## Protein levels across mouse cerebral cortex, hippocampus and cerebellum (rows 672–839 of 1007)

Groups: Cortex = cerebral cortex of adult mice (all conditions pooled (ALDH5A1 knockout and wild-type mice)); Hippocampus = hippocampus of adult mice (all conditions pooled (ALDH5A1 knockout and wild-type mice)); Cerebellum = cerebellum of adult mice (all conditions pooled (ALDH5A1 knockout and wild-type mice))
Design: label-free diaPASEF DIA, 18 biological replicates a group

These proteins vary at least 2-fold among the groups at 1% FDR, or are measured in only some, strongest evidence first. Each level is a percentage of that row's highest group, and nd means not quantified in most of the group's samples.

| Gene | Accession | Protein name | Cortex | Hippocampus | Cerebellum |
| --- | --- | --- | --- | --- | --- |
| Mtcl2 | E1U8D0 | Microtubule cross-linking factor 2 | 36 | 63 | 100 |
| Hlcs | Q920N2 | Biotin--protein ligase | 40 | 100 | 95 |
| Pla2g7 | Q60963 | Platelet-activating factor acetylhydrolase | 49 | 56 | 100 |
| Cmip | Q9D486 | C-Maf-inducing protein | 100 | 86 | 48 |
| Grip1 | Q925T6 | Glutamate receptor-interacting protein 1 | 86 | 100 | 42 |
| Asphd2 | Q80VP9 | Aspartate beta-hydroxylase domain-containing protein 2 | 87 | 100 | 46 |
| Cpm | Q80V42 | Carboxypeptidase M | 38 | 86 | 100 |
| Dynlt3 | P56387 | Dynein light chain Tctex-type 3 | 100 | 82 | 50 |
| Nob1 | Q8BW10 | RNA-binding protein NOB1 | 25 | 80 | 100 |
| Lhpp | Q9D7I5 | Phospholysine phosphohistidine inorganic pyrophosphate phosphatase | 76 | 100 | 41 |
| Opalin | Q7M750 | Opalin | 18 | 58 | 100 |
| Cd9 | P40240 | CD9 antigen | 43 | 64 | 100 |
| Bcl11b | Q99PV8 | B-cell lymphoma/leukemia 11B | 30 | 100 | nd |
| Palmd | Q9JHU2 | Palmdelphin | 72 | 100 | 44 |
| Gab1 | Q9QYY0 | GRB2-associated-binding protein 1 | 43 | 53 | 100 |
| Wdr4 | Q9EP82 | tRNA (guanine-N(7)-)-methyltransferase non-catalytic subunit WDR4 | 21 | 100 | 86 |
| Brd9 | Q3UQU0 | Bromodomain-containing protein 9 | 29 | 55 | 100 |
| Mag | P20917 | Myelin-associated glycoprotein | 30 | 55 | 100 |
| Coprs | Q9CQ13 | Coordinator of PRMT5 and differentiation stimulator | 42 | 61 | 100 |
| Sh3gl3 | A0A0R4J0B8 | SH3-domain GRB2-like 3 | 100 | 99 | 49 |
| Fat1 | A0A087WRT4 | FAT atypical cadherin 1 | 28 | nd | 100 |
| Arhgef10 | Q8C033 | Rho guanine nucleotide exchange factor 10 | 25 | 60 | 100 |
| Cast | P51125 | Calpastatin | 47 | 57 | 100 |
| Plxna2 | P70207 | Plexin-A2 | 100 | 55 | 29 |
| Serpina3k | A0A0R4J0I1 | Serine (or cysteine) peptidase inhibitor, clade A, member 3K | 22 | 61 | 100 |
| Med29 | Q9DB91 | Mediator of RNA polymerase II transcription subunit 29 | 30 | 38 | 100 |
| Th | P24529 | Tyrosine 3-monooxygenase | 28 | 34 | 100 |
| Gnal | Q8CGK7 | Guanine nucleotide-binding protein G(olf) subunit alpha | 100 | 87 | 49 |
| Gtf3c3 | Q3TMP1 | General transcription factor IIIC, polypeptide 3 | 43 | 57 | 100 |
| Rftn1 | Q6A0D4 | Raftlin | 46 | 100 | 73 |
| Gfra1 | P97785 | GDNF family receptor alpha-1 | 48 | 100 | 51 |
| Inf2 | E9QLA5 | Inverted formin-2 | 47 | 100 | 48 |
| Ogfrl1 | Q8VE52 | Opioid growth factor receptor-like protein 1 | 83 | 100 | 49 |
| Cldn11 | Q60771 | Claudin-11 | 31 | 38 | 100 |
| Lyn | P25911 | Tyrosine-protein kinase Lyn | 42 | 44 | 100 |
| Tspan2 | Q922J6 | Tetraspanin-2 | 40 | 56 | 100 |
| Adss1 | P28650 | Adenylosuccinate synthetase isozyme 1 | 56 | 49 | 100 |
| Fen1 | P39749 | Flap endonuclease 1 | 23 | nd | 100 |
| Nfyc | P70353 | Nuclear transcription factor Y subunit gamma | 30 | nd | 100 |
| Ca14 | Q9WVT6 | Carbonic anhydrase 14 | 16 | 46 | 100 |
| Ccnt1 | Q9QWV9 | Cyclin-T1 | 31 | 30 | 100 |
| Cntn6 | Q9JMB8 | Contactin-6 | 100 | 42 | 73 |
| Wwp1 | Q8BZZ3 | NEDD4-like E3 ubiquitin-protein ligase WWP1 | 39 | 63 | 100 |
| Mtatp6 | P00848 | ATP synthase F(0) complex subunit a | 100 | 74 | 48 |
| Kcnc2 | Q14B80 | Voltage-gated potassium channel KCNC2 | 52 | 39 | 100 |
| Sap130 | Q8BIH0 | Histone deacetylase complex subunit SAP130 | 41 | 41 | 100 |
| Oscp1 | Q8BHW2 | Protein OSCP1 | 100 | 85 | 43 |
| Mrgbp | Q9DAT2 | MRG/MORF4L-binding protein | 44 | 47 | 100 |
| Ids | Q08890 | Iduronate 2-sulfatase | 100 | 98 | 44 |
| Hivep2 | Q3UHF7 | Transcription factor HIVEP2 | 10 | 13 | 100 |
| Brd7 | O88665 | Bromodomain-containing protein 7 | 39 | 41 | 100 |
| Cacnb2 | Q8CC27 | Voltage-dependent L-type calcium channel subunit beta-2 | 31 | 100 | nd |
| Peg3 | Q3URU2 | Paternally-expressed gene 3 protein | 28 | 100 | 99 |
| Hbb-bs | A8DUK4 | Beta-globin | 46 | 49 | 100 |
| Col18a1 | P39061 | Collagen alpha-1(XVIII) chain | 48 | 47 | 100 |
| Tax1bp3 | Q9DBG9 | Tax1-binding protein 3 | 48 | 64 | 100 |
| Thap11 | Q9JJD0 | THAP domain-containing protein 11 | 31 | 40 | 100 |
| Cdh10 | P70408 | Cadherin-10 | 100 | 92 | 44 |
| Actr5 | Q80US4 | Actin-related protein 5 | 51 | 35 | 100 |
| Faap100 | A2ACJ2 | Fanconi anemia core complex-associated protein 100 | 100 | 74 | 35 |
| Tmem178b | M0QWJ9 | Transmembrane protein 178B | 100 | 76 | 49 |
| Inhca | Q9DBD0 | Inhibitor of carbonic anhydrase | 18 | 72 | 100 |
| Wdr43 | Q6ZQL4 | WD repeat-containing protein 43 | 34 | 27 | 100 |
| Bcat2 | O35855 | Branched-chain-amino-acid aminotransferase, mitochondrial | 100 | 74 | 47 |
| Lpin2 | Q99PI5 | Phosphatidate phosphatase LPIN2 | 100 | 79 | 49 |
| Tnfaip8l3 | Q3TBL6 | Tumor necrosis factor alpha-induced protein 8-like protein 3 | 12 | 100 | nd |
| Gabpa | Q00422 | GA-binding protein alpha chain | 46 | 42 | 100 |
| Etnppl | Q8BWU8 | Ethanolamine-phosphate phospho-lyase | 39 | 53 | 100 |
| Nsd2 | Q8BVE8 | Histone-lysine N-methyltransferase NSD2 | 42 | nd | 100 |
| Pick1 | Q62083 | PRKCA-binding protein | 100 | 86 | 44 |
| Rsl1d1 | Q8BVY0 | Ribosomal L1 domain-containing protein 1 | 50 | 76 | 100 |
| Myo1d | Q5SYD0 | Unconventional myosin-Id | 37 | 49 | 100 |
| Rgs14 | P97492 | Regulator of G-protein signaling 14 | 45 | 100 | nd |
| Hba-a1 | Q91VB8 | Alpha globin 1 | 49 | 53 | 100 |
| Dcaf6 | Q9DC22 | DDB1- and CUL4-associated factor 6 | 100 | 79 | 48 |
| Fibcd1 | A2AV25 | Fibrinogen C domain-containing protein 1 | 39 | 100 | nd |
| Rdh5 | O55240 | Retinol dehydrogenase 5 | 28 | 100 | nd |
| Q91WE4 | Q91WE4 | UPF0729 protein C18orf32 homolog | 48 | 54 | 100 |
| Xrcc5 | P27641 | X-ray repair cross-complementing protein 5 | 49 | 65 | 100 |
| Eno3 | P21550 | Beta-enolase | 15 | 67 | 100 |
| Heatr3 | Q8BQM4 | HEAT repeat-containing protein 3 | 42 | 56 | 100 |
| Srek1 | Q8BZX4 | Splicing regulatory glutamine/lysine-rich protein 1 | 48 | 68 | 100 |
| Cd34 | Q64314 | Hematopoietic progenitor cell antigen CD34 | 100 | 42 | nd |
| Stam2 | O88811 | Signal transducing adapter molecule 2 | 46 | 48 | 100 |
| Hnmt | Q91VF2 | Histamine N-methyltransferase | 100 | 90 | 50 |
| Polb | Q8K409 | DNA polymerase beta | 49 | 45 | 100 |
| Atp1a4 | Q9WV27 | Sodium/potassium-transporting ATPase subunit alpha-4 | 42 | 41 | 100 |
| Lpar1 | P61793 | Lysophosphatidic acid receptor 1 | 53 | 46 | 100 |
| Lmtk3 | A0A3B2WCD2 | non-specific serine/threonine protein kinase | 79 | 100 | 49 |
| Ppil2 | Q9D787 | RING-type E3 ubiquitin-protein ligase PPIL2 | 42 | 51 | 100 |
| Arhgef6 | Q8K4I3 | Rho guanine nucleotide exchange factor 6 | 35 | 100 | nd |
| Epb41l4b | A2ALK6 | Erythrocyte membrane protein band 4.1 like 4b | 43 | nd | 100 |
| Phf10 | Q9D8M7 | PHD finger protein 10 | 45 | 58 | 100 |
| Cd109 | Q8R422 | CD109 antigen | 44 | 100 | nd |
| Apoc1 | P34928 | Apolipoprotein C-I | 39 | 43 | 100 |
| Lemd2 | Q6DVA0 | LEM domain-containing protein 2 | 50 | 50 | 100 |
| Ca7 | Q9ERQ8 | Carbonic anhydrase 7 | 34 | nd | 100 |
| Tulp3 | O88413 | Tubby-related protein 3 | 60 | 100 | 33 |
| Slc4a2 | P13808 | Anion exchange protein 2 | 36 | 100 | 88 |
| Plekhb1 | Q9QYE9 | Pleckstrin homology domain-containing family B member 1 | 42 | 67 | 100 |
| Brix1 | Q9DCA5 | Ribosome biogenesis protein BRX1 homolog | 34 | 57 | 100 |
| Spen | Q62504 | Msx2-interacting protein | nd | 35 | 100 |
| Zbtb7a | O88939 | Zinc finger and BTB domain-containing protein 7A | 22 | 54 | 100 |
| Ash2l | Q91X20 | Set1/Ash2 histone methyltransferase complex subunit ASH2 | 50 | 49 | 100 |
| Fhip1b | Q3U2I3 | FHF complex subunit HOOK-interacting protein 1B | 100 | 73 | 49 |
| Pak1ip1 | Q9DCE5 | p21-activated protein kinase-interacting protein 1 | 40 | 77 | 100 |
| Ttpal | Q9D3D0 | Alpha-tocopherol transfer protein-like | 100 | 84 | 42 |
| Axin1 | O35625 | Axin-1 | 33 | nd | 100 |
| Map9 | Q3TRR0 | Microtubule-associated protein 9 | 100 | 62 | 41 |
| Lrig1 | P70193 | Leucine-rich repeats and immunoglobulin-like domains protein 1 | 31 | nd | 100 |
| Ppwd1 | Q8CEC6 | Peptidylprolyl isomerase domain and WD repeat-containing protein 1 | 50 | 44 | 100 |
| Camta1 | A2A891 | Calmodulin-binding transcription activator 1 | 36 | 43 | 100 |
| Ppip5k2 | Q6ZQB6 | Inositol hexakisphosphate and diphosphoinositol-pentakisphosphate kinase 2 | 38 | 64 | 100 |
| Ugdh | O70475 | UDP-glucose 6-dehydrogenase | 80 | 100 | 41 |
| Vrk1 | Q80X41 | Serine/threonine-protein kinase VRK1 | 44 | 52 | 100 |
| Kctd6 | Q8BNL5 | BTB/POZ domain-containing protein KCTD6 | 87 | 100 | 47 |
| Ppp1r11 | Q8K1L5 | E3 ubiquitin-protein ligase PPP1R11 | 100 | 84 | 46 |
| Lrp1b | A2API5 | Low-density lipoprotein receptor-related protein 1B | 100 | 95 | 44 |
| Pum3 | Q8BKS9 | Pumilio homolog 3 | 43 | nd | 100 |
| Rgs3 | Q9DC04 | Regulator of G-protein signaling 3 | 49 | 57 | 100 |
| Ptprm | P28828 | Receptor-type tyrosine-protein phosphatase mu | 59 | 49 | 100 |
| Psmb10 | O35955 | Proteasome subunit beta type-10 | 29 | 100 | nd |
| Lrrc73 | B2RWC4 | Leucine-rich repeat-containing protein 73 | 100 | 97 | 48 |
| Zcchc17 | Q9ESX4 | Zinc finger CCHC domain-containing protein 17 | 43 | 62 | 100 |
| Ednrb | P48302 | Endothelin receptor type B | 39 | nd | 100 |
| Prkg2 | E9QPH0 | cGMP-dependent protein kinase | 37 | 85 | 100 |
| Gbp9 | Q8BTS3 | Guanylate-binding protein 9 | 15 | 100 | 93 |
| Pagr1a | Q99L02 | PAXIP1-associated glutamate-rich protein 1A | 46 | 68 | 100 |
| Kank4 | Q6P9J5 | KN motif and ankyrin repeat domain-containing protein 4 | 38 | 39 | 100 |
| Gabra5 | Q8BHJ7 | Gamma-aminobutyric acid receptor subunit alpha-5 | 46 | 100 | nd |
| Lmbrd1 | Q8K0B2 | Lysosomal cobalamin transport escort protein LMBD1 | 46 | 100 | 76 |
| Smad1 | P70340 | Mothers against decapentaplegic homolog 1 | 27 | 100 | nd |
| Lzts3 | A2AHG0 | Leucine zipper putative tumor suppressor 3 | 95 | 100 | 49 |
| Yeats4 | Q9CR11 | YEATS domain-containing protein 4 | 52 | 44 | 100 |
| Tenm2 | Q9WTS5 | Teneurin-2 | 89 | 100 | 38 |
| Med16 | Q6PGF3 | Mediator of RNA polymerase II transcription subunit 16 | 16 | 100 | 76 |
| Col6a3 | A0A087WS16 | Collagen, type VI, alpha 3 | 69 | 42 | 100 |
| Arhgap25 | Q8BYW1 | Rho GTPase-activating protein 25 | 100 | 43 | nd |
| Rgs12 | Q8CGE9 | Regulator of G-protein signaling 12 | 100 | 48 | 88 |
| Brinp2 | Q6DFY8 | BMP/retinoic acid-inducible neural-specific protein 2 | 100 | 63 | 32 |
| Strip1 | Q8C079 | Striatin-interacting protein 1 | 100 | 92 | 49 |
| Baiap3 | Q80TT2 | BAI1-associated protein 3 | 30 | nd | 100 |
| Sh3rf1 | Q69ZI1 | E3 ubiquitin-protein ligase SH3RF1 | 41 | 100 | nd |
| Gabrb1 | P50571 | Gamma-aminobutyric acid receptor subunit beta-1 | 91 | 100 | 30 |
| Nde1 | Q9CZA6 | Nuclear distribution protein nudE homolog 1 | 37 | 53 | 100 |
| Apoa1 | Q00623 | Apolipoprotein A-I | 47 | 45 | 100 |
| Zrsr2/Zrsr2-ps1 | Q62377 | U2 small nuclear ribonucleoprotein auxiliary factor 35 kDa subunit-related protein 2 | 45 | 46 | 100 |
| Engase | Q8BX80 | Cytosolic endo-beta-N-acetylglucosaminidase | 38 | 96 | 100 |
| Rab27a | Q9ERI2 | Ras-related protein Rab-27A | 38 | nd | 100 |
| Serpini1 | O35684 | Neuroserpin | 100 | 65 | 49 |
| Pom121 | Q8K3Z9 | Nuclear envelope pore membrane protein POM 121 | 31 | 52 | 100 |
| Thbs1 | P35441 | Thrombospondin-1 | 33 | nd | 100 |
| Hecw2 | Q6I6G8 | E3 ubiquitin-protein ligase HECW2 | 100 | 58 | 42 |
| Col1a1 | P11087 | Collagen alpha-1(I) chain | 100 | 48 | 72 |
| Itih4 | A6X935 | Inter alpha-trypsin inhibitor, heavy chain 4 | 38 | nd | 100 |
| Mapk7 | Q9WVS8 | Mitogen-activated protein kinase 7 | 100 | 60 | 40 |
| Svil | Q8K4L3 | Supervillin | 32 | nd | 100 |
| Smg7 | Q5RJH6 | Nonsense-mediated mRNA decay factor SMG7 | 34 | 100 | nd |
| Ttr | P07309 | Transthyretin | 38 | 100 | 62 |
| Frg1 | P97376 | Protein FRG1 | 42 | nd | 100 |
| Rnaseh2c | Q9CQ18 | Ribonuclease H2 subunit C | 43 | nd | 100 |
| Gltp | Q9JL62 | Glycolipid transfer protein | 50 | 67 | 100 |
| Upf3b | Q3ULL6 | UPF3 regulator of nonsense transcripts homolog B (yeast) | 48 | 69 | 100 |
| Zdhhc23 | Q5Y5T3 | Palmitoyltransferase ZDHHC23 | 28 | 100 | nd |
| Mt2 | P02798 | Metallothionein-2 | 45 | 65 | 100 |
| Ermn | Q5EBJ4 | Ermin | 36 | 49 | 100 |
| Pgpep1 | Q9ESW8 | Pyroglutamyl-peptidase 1 | 40 | 91 | 100 |
| Rfx3 | P48381 | Transcription factor RFX3 | 50 | 100 | nd |